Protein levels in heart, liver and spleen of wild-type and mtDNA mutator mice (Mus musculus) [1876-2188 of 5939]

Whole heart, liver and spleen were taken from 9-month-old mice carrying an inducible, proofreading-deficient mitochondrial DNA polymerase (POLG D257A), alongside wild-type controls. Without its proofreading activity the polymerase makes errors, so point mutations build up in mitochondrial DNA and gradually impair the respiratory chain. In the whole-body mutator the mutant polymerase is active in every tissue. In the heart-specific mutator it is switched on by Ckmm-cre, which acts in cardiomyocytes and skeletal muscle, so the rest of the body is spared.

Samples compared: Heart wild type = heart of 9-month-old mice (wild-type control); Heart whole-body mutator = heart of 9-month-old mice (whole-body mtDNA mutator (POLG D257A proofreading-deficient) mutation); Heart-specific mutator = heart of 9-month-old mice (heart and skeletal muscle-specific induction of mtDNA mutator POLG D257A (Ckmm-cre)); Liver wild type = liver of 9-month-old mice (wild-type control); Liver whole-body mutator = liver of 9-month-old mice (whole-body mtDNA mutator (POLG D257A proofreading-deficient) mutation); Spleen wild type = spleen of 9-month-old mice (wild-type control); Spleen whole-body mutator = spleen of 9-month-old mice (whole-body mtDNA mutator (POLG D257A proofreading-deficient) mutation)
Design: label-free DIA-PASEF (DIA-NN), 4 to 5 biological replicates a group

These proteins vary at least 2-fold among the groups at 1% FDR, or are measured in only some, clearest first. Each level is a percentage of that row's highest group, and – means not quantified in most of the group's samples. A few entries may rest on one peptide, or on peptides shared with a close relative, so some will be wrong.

Gene	Description	Heart wild type	Heart whole-body mutator	Heart-specific mutator	Liver wild type	Liver whole-body mutator	Spleen wild type	Spleen whole-body mutator
Gpsm1	G-protein-signaling modulator 1	100	88	74	–	–	15	11
U2surp	U2 snRNP-associated SURP motif-containing protein	33	32	27	65	67	100	99
Ruvbl2	RuvB-like 2	28	34	31	47	44	79	100
H2-DMa	H2-M alpha chain	–	–	–	6	5	100	32
Xirp1	Xin actin-binding repeat-containing protein 1	87	100	90	5	–	–	–
Samd4a	Protein Smaug homolog 1	90	95	100	17	32	40	32
Slc22a28	Predicted gene, EG434674	–	–	23	100	55	–	8
Alad	Delta-aminolevulinic acid dehydratase	24	21	27	100	91	22	31
Ruvbl1	RuvB-like 1	26	26	27	41	41	78	100
Dnajc2	DnaJ homolog subfamily C member 2	30	28	33	58	49	83	100
Arhgef6	Rho guanine nucleotide exchange factor 6	48	46	46	24	24	100	72
Erh	Enhancer of rudimentary homolog	19	23	22	41	39	100	74
Mto1	5-taurinomethyluridine-[tRNA] synthase subunit MTO1, mitochondrial	94	91	100	41	53	27	38
Prps1l1	ribose-phosphate diphosphokinase	26	25	32	89	79	75	100
Sfxn3	Sideroflexin-3	40	87	40	20	36	100	97
Irf5	Interferon regulatory factor 5	–	–	9	23	23	100	78
Tcerg1	Transcription elongation regulator 1	30	32	30	50	54	100	96
Sh3bp1	SH3 domain-binding protein 1	–	16	17	13	23	100	68
Impdh2	Inosine-5'-monophosphate dehydrogenase 2	27	29	25	40	42	55	100
Mrpl33	Large ribosomal subunit protein bL33m	90	100	88	50	59	21	23
Arl6ip5	PRA1 family protein 3	98	90	100	33	37	43	25
Fbln2	Fibulin-2	66	100	60	16	24	14	21
Serpinf2	Alpha-2-antiplasmin	66	100	74	54	61	36	21
Prkar1a	cAMP-dependent protein kinase type I-alpha regulatory subunit	87	100	81	28	25	58	40
Tmed1	Transmembrane emp24 domain-containing protein 1	96	75	100	56	49	27	28
B430319F04Rik	Uncharacterized protein	21	25	26	27	22	49	100
Nucb2	Nucleobindin-2	21	30	20	18	23	100	94
Hax1	HCLS1-associated protein X-1	73	73	78	65	100	18	42
Ldaf1	Lipid droplet assembly factor 1	100	65	97	–	–	–	11
Wipi1	WD repeat domain phosphoinositide-interacting protein 1	100	92	94	22	22	19	37
Gatb	Glutamyl-tRNA(Gln) amidotransferase subunit B, mitochondrial	98	100	96	45	62	25	33
Rps13	Small ribosomal subunit protein uS15	27	27	29	100	83	61	85
Apex1	DNA repair nuclease/redox regulator APEX1	24	28	27	61	59	100	63
Mtm1	Myotubularin	94	91	100	38	40	27	30
Timm10b	Mitochondrial import inner membrane translocase subunit Tim10 B	89	100	78	33	35	21	31
Sec61b	Protein transport protein Sec61 subunit beta	13	17	18	100	95	38	30
Hnrnpab	Heterogeneous nuclear ribonucleoprotein A/B	25	30	26	50	50	88	100
Ncln	BOS complex subunit NCLN	45	41	50	100	94	28	34
Gnai3	Guanine nucleotide-binding protein G(i) subunit alpha-3	28	34	27	100	98	85	74
Pam	Peptidyl-glycine alpha-amidating monooxygenase	87	100	81	–	–	21	18
Ptgfrn	Prostaglandin F2 receptor negative regulator	96	100	86	22	29	34	30
Gpcpd1	Glycerophosphocholine phosphodiesterase GPCPD1	100	85	89	30	33	23	24
Mrpl2	Large ribosomal subunit protein uL2m	85	100	86	48	59	25	29
Pcm1	Pericentriolar material 1 protein	100	98	87	34	26	59	92
Syn2	Synapsin-2	91	96	100	–	–	34	10
Mrpl51	Large ribosomal subunit protein mL51	94	100	86	54	57	19	27
Mrps22	Small ribosomal subunit protein mS22	97	100	99	61	80	24	45
Cope	Coatomer subunit epsilon	30	30	32	100	92	61	60
Mrps18a	Large ribosomal subunit protein mL66	78	100	84	54	69	17	25
Ltbp4	Latent-transforming growth factor beta-binding protein 4	57	100	71	22	18	38	35
Fabp2	Fatty acid-binding protein, intestinal	–	–	–	100	85	10	–
Skt	Sickle tail protein	100	86	95	55	47	34	23
Anxa2	Annexin A2	72	100	67	21	23	76	54
Acp6	Lysophosphatidic acid phosphatase type 6	100	87	99	73	88	29	32
Erap1	Endoplasmic reticulum aminopeptidase 1	32	34	34	83	100	57	51
Dpy30	Protein dpy-30 homolog	10	11	10	15	18	100	44
Rala	Ras-related protein Ral-A	93	100	88	38	35	54	29
Serpinc1	Antithrombin-III	86	100	91	52	46	28	20
Cggbp1	CGG triplet repeat-binding protein 1	32	31	33	26	24	100	64
Rpia	Ribose-5-phosphate isomerase	32	37	31	23	20	78	100
Adprhl1	Inactive ADP-ribosyltransferase ARH2	100	74	85	6	–	–	–
Rpl21	Large ribosomal subunit protein eL21	29	25	29	100	94	53	83
Kpna2	Importin subunit alpha-1	20	23	24	28	28	43	100
Iigp1b	LOC435565 protein	12	14	18	–	100	23	17
Dnajc4	DnaJ homolog subfamily C member 4	96	100	83	33	28	–	17
Dcaf6	DDB1- and CUL4-associated factor 6	100	80	88	29	30	23	40
Npm1	Nucleophosmin	18	16	15	28	32	70	100
Hdgfl3	Hepatoma-derived growth factor-related protein 3	70	83	76	22	23	100	53
Hnrnpdl	Heterogeneous nuclear ribonucleoprotein D-like	26	29	25	23	25	86	100
Lgals3bp	Galectin-3-binding protein	16	37	22	80	98	80	100
Ccs	Copper chaperone for superoxide dismutase	28	30	32	80	100	32	43
Pgk1	Phosphoglycerate kinase 1	100	95	96	86	85	30	30
Magoh/Magohb	Protein mago nashi homolog	28	32	26	52	49	100	95
Dock11	Dedicator of cytokinesis protein 11	31	36	28	19	20	100	65
Nolc1	Nucleolar and coiled-body phosphoprotein 1	16	16	18	34	31	52	100
Isca2	Iron-sulfur cluster assembly 2 homolog, mitochondrial	88	100	84	21	26	16	24
Myct1	Myc target protein 1	100	96	100	18	29	30	41
Iscu	Iron-sulfur cluster assembly enzyme ISCU	71	100	67	49	53	19	25
Nudt17	m7GpppN-mRNA hydrolase NUDT17	68	100	62	–	–	25	16
Rpl13	Large ribosomal subunit protein eL13	29	29	30	100	88	59	74
Tmx2	Thioredoxin-related transmembrane protein 2	100	81	92	49	49	26	31
Vcl	Vinculin	91	100	88	26	28	67	60
Cryl1	Lambda-crystallin homolog	27	28	29	100	79	84	72
Ubr3	E3 ubiquitin-protein ligase UBR3	100	82	94	63	55	31	33
Ccdc51	Mitochondrial potassium channel	97	100	96	64	51	24	37
D3Ertd751e	UPF0462 protein C4orf33 homolog	100	89	99	40	42	36	23
Mtg1	Mitochondrial ribosome-associated GTPase 1	82	100	83	52	84	22	34
Fbxo3	F-box only protein 3	29	30	32	100	94	35	57
Frg1	Protein FRG1	22	22	20	23	25	100	70
Apbb1	Amyloid beta precursor protein binding family B member 1	88	85	100	–	–	17	–
Rbbp7	Histone-binding protein RBBP7	29	31	32	30	32	81	100
Snrpc	U1 small nuclear ribonucleoprotein C	23	24	27	49	54	100	99
Rpl35a	Large ribosomal subunit protein eL33	25	27	23	100	92	66	95
Slc25a23	Mitochondrial adenyl nucleotide antiporter SLC25A23	12	–	9	92	100	–	11
Ywhaq	14-3-3 protein theta	27	31	29	44	44	100	74
Aktip	AKT-interacting protein	100	68	93	34	31	20	21
Spon1	Spondin-1	87	100	71	–	–	24	13
Pex7	Peroxisomal targeting signal 2 receptor	37	35	44	100	74	21	22
Pdia6	Protein disulfide-isomerase A6	18	21	21	100	76	63	54
Ktn1	Kinectin	91	85	100	27	26	27	31
Rps24	Small ribosomal subunit protein eS24	30	27	33	100	88	50	91
Enpp1	Ectonucleotide pyrophosphatase/phosphodiesterase family member 1	13	11	20	77	100	43	30
Cxadr	Coxsackievirus and adenovirus receptor homolog	43	28	44	100	86	15	14
Gpx3	Glutathione peroxidase 3	69	100	66	18	22	28	22
Pdp2	[Pyruvate dehydrogenase [acetyl-transferring]]-phosphatase 2, mitochondrial	100	60	100	71	55	23	40
Mrps6	Small ribosomal subunit protein bS6m	90	100	91	52	64	19	36
Itgal	Integrin alpha-L	–	10	23	17	22	100	61
Srp68	Signal recognition particle subunit SRP68	28	31	30	100	84	48	58
Spcs3	Signal peptidase complex subunit 3	22	27	21	76	67	100	67
Cyb5b	Cytochrome b5 type B	31	33	36	100	82	15	15
Abcb10	ATP-binding cassette sub-family B member 10, mitochondrial	92	96	100	45	48	22	46
Srsf10	Serine/arginine-rich splicing factor 10	29	29	32	55	55	95	100
Cd2ap	CD2-associated protein	18	22	19	29	35	100	73
Colgalt1	Procollagen galactosyltransferase 1	27	34	28	79	100	58	71
D2hgdh	D-2-hydroxyglutarate dehydrogenase, mitochondrial	70	88	78	44	100	21	34
Tars2	Threonine--tRNA ligase, mitochondrial	88	95	100	42	60	24	49
Srp72	Signal recognition particle subunit SRP72	34	33	32	100	86	63	73
Ftsj3	pre-rRNA 2'-O-ribose RNA methyltransferase FTSJ3	23	17	17	30	28	60	100
Tnfaip8l2	Tumor necrosis factor alpha-induced protein 8-like protein 2	25	16	11	13	25	100	66
Tmpo	Lamina-associated polypeptide 2, isoforms beta/delta/epsilon/gamma	21	24	21	19	20	100	71
Sqle	Squalene monooxygenase	–	–	–	53	100	7	10
Nmral1	NmrA-like family domain-containing protein 1	24	29	23	40	50	86	100
Cd9	CD9 antigen	28	40	26	15	22	80	100
Slc25a24	Mitochondrial adenyl nucleotide antiporter SLC25A24	32	55	34	23	40	59	100
Dhcr24	Delta(24)-sterol reductase	–	–	–	82	100	8	7
Inhca	Inhibitor of carbonic anhydrase	100	97	93	95	98	37	30
Slc25a51	Mitochondrial nicotinamide adenine dinucleotide transporter SLC25A51	98	95	100	38	40	25	33
Apoa5	Apolipoprotein A-V	–	26	19	100	94	14	10
Dtx3l	E3 ubiquitin-protein ligase DTX3L	25	31	24	100	94	47	49
Pex5	Peroxisomal targeting signal 1 receptor	21	21	24	100	76	21	28
Parp9	Protein mono-ADP-ribosyltransferase PARP9	24	26	24	100	91	38	40
Ptprd	Receptor-type tyrosine-protein phosphatase delta	–	17	17	100	69	11	9
Ear6	Ear6 protein	–	–	–	11	5	100	28
Tram1	Translocating chain-associated membrane protein 1	26	28	25	100	90	63	48
Rrp12	RRP12-like protein	22	25	24	36	39	69	100
Ghitm	Growth hormone-inducible transmembrane protein	86	100	92	62	55	21	43
Cbx1	Chromobox protein homolog 1	22	19	26	24	24	100	61
Smoc2	SPARC-related modular calcium-binding protein 2	61	33	54	–	10	61	100
Snx2	Sorting nexin-2	29	37	32	62	75	100	74
Rpl18	Large ribosomal subunit protein eL18	27	29	27	100	89	64	95
H2-Q10	H-2 class I histocompatibility antigen, Q10 alpha chain	65	56	79	100	77	43	22
Anxa3	Annexin A3	63	100	65	21	38	69	71
Mob1b/Mob1a	MOB kinase activator 1B	29	30	27	32	30	100	79
Cntrl	Centriolin	100	–	92	32	31	17	15
Map7d1	MAP7 domain-containing protein 1	100	96	92	27	29	50	40
Rpl22	Large ribosomal subunit protein eL22	29	30	32	100	86	53	83
Arhgap17	Rho GTPase-activating protein 17	25	29	26	36	39	100	64
Epdr1	Mammalian ependymin-related protein 1	42	41	39	13	30	20	100
Rasip1	Ras-interacting protein 1	85	100	88	36	47	30	35
Vars1	Valine--tRNA ligase	39	33	40	87	74	100	97
Hnrnpul1	Heterogeneous nuclear ribonucleoprotein U-like protein 1	30	31	30	42	43	100	75
Esyt1	Extended synaptotagmin-1	32	42	35	28	33	100	71
Mlec	Malectin	30	29	30	100	76	53	48
Rdh10	Retinol dehydrogenase 10	23	23	20	100	78	37	42
Slc16a2	Monocarboxylate transporter 8	–	–	–	100	62	9	–
Uck1	Uridine-cytidine kinase 1	30	25	30	100	75	58	48
Macroh2a1	Core histone macro-H2A.1	20	17	17	46	53	100	40
Grap2	GRB2-related adaptor protein 2	–	20	–	3	–	100	41
Nlrp1b	NACHT, LRR and PYD domains-containing protein 1b allele 3	100	–	88	–	–	8	–
Sri	Sorcin	35	48	36	32	34	100	76
Mrps26	Small ribosomal subunit protein mS26	90	100	86	65	79	23	38
Eif6	Eukaryotic translation initiation factor 6	30	37	33	90	100	73	74
Ampd3	AMP deaminase 3	93	100	94	28	18	50	60
Tppp3	Tubulin polymerization-promoting protein family member 3	78	100	77	–	–	27	18
Snrpa	U1 small nuclear ribonucleoprotein A	31	33	30	60	56	100	86
Chlsn	Cholesin	–	20	17	19	21	61	100
Cpm	Carboxypeptidase M	60	100	61	–	–	76	13
Arsb	Arylsulfatase B	20	24	25	96	98	100	88
Rps18	Small ribosomal subunit protein uS13	34	34	34	100	95	58	95
Abhd6	Monoacylglycerol lipase ABHD6	47	40	44	92	100	28	24
Mocos	Molybdenum cofactor sulfurase	–	14	24	100	73	17	17
Slc25a44	Solute carrier family 25 member 44	44	45	48	100	91	23	31
Ptprm	Receptor-type tyrosine-protein phosphatase mu	100	90	95	19	21	36	25
Xpnpep3	Xaa-Pro aminopeptidase 3	63	77	74	76	100	25	38
Rel	Proto-oncogene c-Rel	36	38	39	20	24	100	41
Epg5	Ectopic P granules protein 5 homolog	100	90	26	11	9	10	12
Hrg	Histidine-rich glycoprotein	81	83	86	80	100	25	27
Tmem147	BOS complex subunit TMEM147	41	45	42	100	93	21	36
Smchd1	Structural maintenance of chromosomes flexible hinge domain-containing protein 1	37	36	39	26	29	100	88
Foxred1	FAD-dependent oxidoreductase domain-containing protein 1	91	100	94	45	71	22	33
Slc25a16	Solute carrier family 25 member 16	42	57	56	95	100	15	24
Msi2	RNA-binding protein Musashi homolog 2	94	96	100	34	31	39	34
Caskin2	Caskin-2	90	100	89	29	29	33	32
Pon2	Serum paraoxonase/arylesterase 2	29	32	33	100	96	42	45
Rpa3	Replication protein A 14 kDa subunit	30	27	32	29	28	94	100
Tmem38b	Trimeric intracellular cation channel type B	39	31	33	100	99	22	23
Creb1	Cyclic AMP-responsive element-binding protein 1	15	22	19	24	22	100	63
Rab32	Ras-related protein Rab-32	–	16	16	72	79	81	100
Dhx9	ATP-dependent RNA helicase A	32	33	31	64	60	100	91
Sf3b3	Splicing factor 3B subunit 3	31	35	31	56	57	100	98
Adss2	Adenylosuccinate synthetase isozyme 2	–	20	16	90	85	84	100
Pnpt1	Polyribonucleotide nucleotidyltransferase 1, mitochondrial	91	96	100	51	73	27	45
Dcps	m7GpppX diphosphatase	27	25	26	37	37	100	69
Kifc3	Kinesin-like protein KIFC3	86	100	65	48	38	10	–
Pex12	Peroxisome assembly protein 12	69	50	56	86	100	17	28
Ppp1r9b	Neurabin-2	37	30	29	23	23	87	100
Npc2	NPC intracellular cholesterol transporter 2	18	30	18	82	100	55	75
Hsd17b13	17-beta-hydroxysteroid dehydrogenase 13	30	–	–	100	87	17	2
Ehmt2	Histone-lysine N-methyltransferase EHMT2	22	18	19	34	28	89	100
Sirt4	NAD-dependent protein lipoamidase sirtuin-4, mitochondrial	95	98	100	51	68	20	28
Pdcd10	Programmed cell death protein 10	39	47	41	26	27	100	79
Mcm3	DNA replication licensing factor MCM3	–	9	–	15	8	49	100
Lpcat3	Lysophospholipid acyltransferase 5	33	36	33	100	81	25	34
Rpl29	Large ribosomal subunit protein eL29	28	29	32	100	92	41	68
Wdr1	WD repeat-containing protein 1	57	62	55	29	39	100	76
Top3a	DNA topoisomerase 3-alpha	100	97	76	17	20	–	19
Wdr12	Ribosome biogenesis protein WDR12	24	21	18	28	27	57	100
Katnb1	Katanin p80 WD40 repeat-containing subunit B1	55	51	48	23	20	66	100
Rpsa	Small ribosomal subunit protein uS2	30	30	31	100	91	57	80
Tstd3	Thiosulfate sulfurtransferase/rhodanese-like domain-containing protein 3	85	100	98	59	69	19	21
Actn1	Alpha-actinin-1	30	36	28	33	37	100	97
Atp5if1	ATPase inhibitor, mitochondrial	71	100	75	17	13	36	33
Surf4	Surfeit locus protein 4	33	31	35	100	94	23	25
Mvk	Mevalonate kinase	30	24	31	78	100	27	22
Rprd1b	Regulation of nuclear pre-mRNA domain-containing protein 1B	26	26	29	48	38	100	78
Pbdc1	Protein PBDC1	38	42	39	28	26	94	100
Nsun4	5-cytosine rRNA methyltransferase NSUN4	84	100	83	60	84	24	38
Ces1c	Carboxylesterase 1C	84	100	94	57	55	32	22
Gp1ba	Platelet glycoprotein Ib alpha chain	21	48	18	13	21	64	100
Ei24	Etoposide-induced protein 2.4	48	43	47	100	81	25	26
Mgl2	Macrophage galactose N-acetyl-galactosamine specific lectin 2	49	100	72	–	–	18	17
Asgr2	Asialoglycoprotein receptor 2	–	5	18	100	72	9	–
Cmc1	COX assembly mitochondrial protein homolog	79	97	100	29	34	13	18
Aldh1l2	Mitochondrial 10-formyltetrahydrofolate dehydrogenase	99	100	99	16	25	16	39
Klc2	Kinesin light chain 2	100	88	90	25	24	41	37
Slc4a3	Anion exchange protein 3	98	94	100	28	34	33	24
Arsa	Arylsulfatase A	23	29	22	56	66	100	89
Ahnak2	AHNAK nucleoprotein 2	67	100	72	22	21	46	54
Arhgap1	Rho GTPase-activating protein 1	31	38	30	26	28	100	80
Parp12	Protein mono-ADP-ribosyltransferase PARP12	53	61	51	100	91	29	36
Epb41l2	Band 4.1-like protein 2	39	48	42	32	36	100	94
Apoc4	Apolipoprotein C-IV	37	30	39	99	100	20	11
Nars2	Asparaginyl-tRNA synthetase	100	100	98	66	84	27	58
Mtfr1l	Mitochondrial fission regulator 1-like	97	100	91	49	52	23	46
Mcm5	DNA replication licensing factor MCM5	–	6	13	6	7	45	100
Rps9	Small ribosomal subunit protein uS4	33	33	34	97	89	70	100
Mrpl57	Large ribosomal subunit protein mL63	92	100	80	57	57	18	31
Ftl1	Ferritin light chain 1	14	18	21	40	25	100	61
Rps4x	Small ribosomal subunit protein eS4	34	32	35	100	91	61	91
Smarcd2	SWI/SNF-related matrix-associated actin-dependent regulator of chromatin subfamily D member 2	19	25	20	45	46	100	98
Kif13a	Kinesin-like protein KIF13A	98	94	100	39	29	37	41
Zbtb20	Zinc finger and BTB domain-containing protein 20	60	44	58	100	87	36	26
Nme2	Nucleoside diphosphate kinase B	100	85	98	55	53	30	27
Sh3bgr	SH3 domain-binding glutamic acid-rich protein	100	74	89	5	–	–	39
Apoh	Beta-2-glycoprotein 1	98	100	89	87	90	31	27
Mrpl55	Large ribosomal subunit protein mL55	79	100	78	47	51	24	27
Mrpl30	Large ribosomal subunit protein uL30m	90	100	85	53	66	24	28
Rbm17	Splicing factor 45	26	26	28	42	47	84	100
Ankrd13a	Ankyrin repeat domain-containing protein 13A	38	46	41	24	25	100	97
Nars1	Asparagine--tRNA ligase, cytoplasmic	34	41	35	100	97	49	84
Acp2	Lysosomal acid phosphatase	29	37	29	55	63	99	100
Mrpl14	Large ribosomal subunit protein uL14m	75	100	83	56	70	21	30
Rpl30	Large ribosomal subunit protein eL30	31	31	29	100	91	57	75
Coa6	Cytochrome c oxidase assembly factor 6 homolog	93	100	90	49	49	13	27
Copb2	Coatomer subunit beta'	38	36	36	100	93	60	61
Flnb	Filamin-B	47	71	49	98	100	35	30
Sptan1	Spectrin alpha chain, non-erythrocytic 1	95	100	86	46	41	26	21
Gpi	Glucose-6-phosphate isomerase	100	97	100	44	52	29	27
Gm12250	Interferon-gamma-inducible GTPase 10	12	23	25	37	54	100	94
Dck	Deoxycytidine kinase	–	–	–	19	15	100	99
Nod2	Nucleotide-binding oligomerization domain-containing protein 2	84	100	79	–	17	–	14
Lbh	Protein LBH	70	70	62	12	11	100	45
Rigi	Antiviral innate immune response receptor RIG-I	32	39	34	81	96	100	70
Htra2	Serine protease HTRA2, mitochondrial	100	84	99	42	45	30	53
Mbl1	Mannose-binding protein A	39	40	41	100	67	33	20
Fbxw5	F-box/WD repeat-containing protein 5	92	–	100	–	–	20	14
Arhgdia	Rho GDP-dissociation inhibitor 1	39	45	36	28	35	100	74
Thumpd1	THUMP domain-containing protein 1	28	38	31	38	40	100	72
Fetub	Fetuin-B	87	100	86	45	58	27	21
Rpl6	Large ribosomal subunit protein eL6	30	31	30	100	83	59	84
Nes	Nestin	98	92	100	36	33	40	26
Ybx3	Y-box-binding protein 3	34	44	36	15	15	37	100
Timm8b	Mitochondrial import inner membrane translocase subunit Tim8 B	100	75	92	56	54	16	22
Sec31b	Protein transport protein Sec31B	92	74	100	30	21	–	–
Itih3	Inter-alpha-trypsin inhibitor heavy chain H3	52	100	58	29	54	18	29
Prtn3	Myeloblastin	–	–	–	–	9	18	100
Rpl23a	Large ribosomal subunit protein uL23	36	32	37	100	88	70	83
Twf2	Twinfilin-2	65	66	56	35	24	100	73
C4bpa	C4b-binding protein	69	48	80	100	69	35	22
Mrpl48	Large ribosomal subunit protein mL48	85	100	77	58	66	21	38
Rer1	Protein RER1	31	30	32	100	99	48	49
Ifitm2	Interferon-induced transmembrane protein 2	17	30	22	55	62	56	100
Dnajc3	DnaJ homolog subfamily C member 3	30	23	29	100	96	55	50
Ctnnbl1	Beta-catenin-like protein 1	28	33	28	62	64	100	89
Rnf213	E3 ubiquitin-protein ligase RNF213	28	32	33	62	58	72	100
Urad	2-oxo-4-hydroxy-4-carboxy-5-ureidoimidazoline decarboxylase	–	–	7	68	100	3	–
Mrps16	Small ribosomal subunit protein bS16m	80	100	86	72	83	23	45
Tmem160	Transmembrane protein 160	100	67	89	37	37	27	37
H2ac21	Histone H2A type 2-B	19	19	23	28	33	100	67
Cep170	Centrosomal protein of 170 kDa	45	46	47	25	27	100	99
C4b	Complement C4-B	54	56	59	88	100	35	26
Ccdc50	Coiled-coil domain-containing protein 50	21	29	32	27	23	100	52
Ttc9c	Tetratricopeptide repeat protein 9C	26	26	30	84	61	88	100
Pak2	Serine/threonine-protein kinase PAK 2	35	39	37	36	38	100	80
Ogn	Mimecan	97	77	100	24	17	55	25
Vezf1	Vascular endothelial zinc finger 1	25	24	27	21	18	100	63
Nat10	RNA cytidine acetyltransferase	23	25	24	44	44	64	100
Numa1	Nuclear mitotic apparatus protein 1	29	35	31	39	36	100	94
Cbl	E3 ubiquitin-protein ligase CBL	36	37	37	26	32	100	100
Arap2	Arf-GAP with Rho-GAP domain, ANK repeat and PH domain-containing protein 2	80	100	87	27	20	37	22
Iftap	Intraflagellar transport-associated protein	91	74	100	46	33	19	27
Cd2bp2	CD2 antigen cytoplasmic tail-binding protein 2	24	25	23	30	31	93	100
Tp53bp1	TP53-binding protein 1	46	45	49	28	31	100	87
Eftud2	116 kDa U5 small nuclear ribonucleoprotein component	31	35	35	52	52	100	99
Acot8	Acyl-coenzyme A thioesterase 8	42	32	42	100	99	28	28
Abhd3	Phospholipase ABHD3	–	–	16	100	79	–	–
Sugct	Succinyl-CoA:glutarate CoA-transferase	–	–	–	58	100	–	9
Saa4	Serum amyloid A-4 protein	98	69	100	54	43	30	16
Mrps21	Small ribosomal subunit protein bS21m	83	100	88	70	84	27	37
Myh7	Myosin-7	56	100	86	6	–	10	8
Cdk6	Cyclin-dependent kinase 6	20	33	19	39	40	47	100
Smim26	Gene model 561, (NCBI)	98	71	100	57	65	17	17
Adamtsl5	ADAMTS-like 5	74	66	100	–	–	11	14